# Mouse red blood cell metabolites after iron dextran loading and graded whole-body irradiation

Mice received intravenous iron dextran, which models the iron overload of chronically transfused patients, or saline, over two weeks. They were then given whole-body cesium-137 gamma irradiation at 7 to 11 Gy, split into two fractions, or left unirradiated. Blood was taken by cardiac puncture four days later, and red cell aliquots were extracted and profiled by reversed-phase LC-MS in negative ion mode. Doses in this range ablate the bone marrow, the setting used to prepare for stem cell transplantation.

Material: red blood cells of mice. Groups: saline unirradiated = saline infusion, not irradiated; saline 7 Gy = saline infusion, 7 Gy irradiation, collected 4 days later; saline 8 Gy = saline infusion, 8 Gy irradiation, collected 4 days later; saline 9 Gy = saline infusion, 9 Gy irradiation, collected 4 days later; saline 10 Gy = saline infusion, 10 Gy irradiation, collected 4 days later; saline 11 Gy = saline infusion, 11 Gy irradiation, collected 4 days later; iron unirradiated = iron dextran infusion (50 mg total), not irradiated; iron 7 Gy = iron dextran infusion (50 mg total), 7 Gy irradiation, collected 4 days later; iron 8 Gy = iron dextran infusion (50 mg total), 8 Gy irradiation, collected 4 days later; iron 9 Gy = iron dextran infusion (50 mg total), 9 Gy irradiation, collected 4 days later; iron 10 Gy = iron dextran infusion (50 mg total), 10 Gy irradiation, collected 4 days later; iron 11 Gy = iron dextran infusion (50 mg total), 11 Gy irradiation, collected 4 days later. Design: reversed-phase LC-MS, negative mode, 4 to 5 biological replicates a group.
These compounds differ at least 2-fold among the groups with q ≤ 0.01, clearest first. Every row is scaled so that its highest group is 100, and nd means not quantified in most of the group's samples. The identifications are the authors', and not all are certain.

| Compound | saline unirradiated | saline 7 Gy | saline 8 Gy | saline 9 Gy | saline 10 Gy | saline 11 Gy | iron unirradiated | iron 7 Gy | iron 8 Gy | iron 9 Gy | iron 10 Gy | iron 11 Gy |
| --- | --- | --- | --- | --- | --- | --- | --- | --- | --- | --- | --- | --- |
| 3-Sulfocatechol | 67 | 54 | 29 | 89 | 100 | 34 | 42 | 34 | 12 | 16 | 30 | 6 |
| CMP | 72 | 79 | 46 | 100 | 77 | 35 | 49 | 30 | 28 | 37 | 49 | 9 |
| Rhamnose | 55 | 44 | 59 | 47 | 55 | 57 | 63 | 62 | 80 | 100 | 70 | 85 |
| Quinolinic acid | 65 | 32 | 55 | 50 | 51 | 53 | 100 | 48 | 58 | 82 | 57 | 62 |
| UTP | 99 | 32 | 51 | 28 | 32 | 29 | 100 | 70 | 49 | 39 | 34 | 53 |
| dAMP | 46 | 71 | 100 | 67 | 85 | 79 | 40 | 40 | 92 | 66 | 88 | 24 |
| Stearidonic acid | 100 | 56 | 73 | 82 | 79 | 50 | 90 | 66 | 55 | 87 | 49 | 43 |
| Adrenic acid | 52 | 44 | 72 | 85 | 69 | 65 | 55 | 60 | 68 | 100 | 61 | 65 |
| N-Succinyl-glutamate 5-semialdehyde | 100 | 75 | 58 | 88 | 72 | 85 | 52 | 56 | 39 | 57 | 51 | 60 |
| FA 16:1 | 50 | 34 | 49 | 51 | 42 | 40 | 69 | 64 | 68 | 100 | 50 | 66 |
| FA 18:1 | 43 | 38 | 62 | 66 | 60 | 50 | 74 | 63 | 63 | 100 | 66 | 70 |
| 4-Pyridoxic acid | 75 | 53 | 96 | 62 | 47 | 66 | 66 | 61 | 99 | 90 | 87 | 100 |
| Picolinic acid | 39 | 50 | 59 | 100 | 64 | 86 | 53 | 47 | 61 | 74 | 62 | 70 |
| N-Acetylneuraminic acid | 100 | 47 | 52 | 43 | 49 | 57 | 75 | 38 | 45 | 40 | 44 | 41 |
| Palmitic acid | 46 | 48 | 64 | 75 | 63 | 57 | 79 | 65 | 67 | 100 | 63 | 72 |
| ADP | 98 | 46 | 75 | 41 | 71 | 74 | 86 | 86 | 100 | 62 | 86 | 95 |
| FA 14:1 | 53 | 43 | 83 | 57 | 50 | 56 | 47 | 50 | 74 | 100 | 66 | 80 |
| Fumaric acid | 100 | 72 | 64 | 80 | 70 | 56 | 60 | 48 | 55 | 52 | 60 | 43 |
| Succinic acid | 100 | 99 | 71 | 76 | 72 | 49 | 58 | 50 | 75 | 95 | 69 | 56 |

UTP is highest in both unirradiated groups and lower after irradiation, which fits a loss of nucleotide-rich young red cells once marrow output stops. Several long-chain fatty acids (palmitic, 14:1, 16:1, 18:1 and adrenic acid) peak in the iron-loaded 9 Gy group alone, which may reflect that group more than a dose trend. The samples come from whole blood, so plasma-borne metabolites such as free fatty acids may contribute.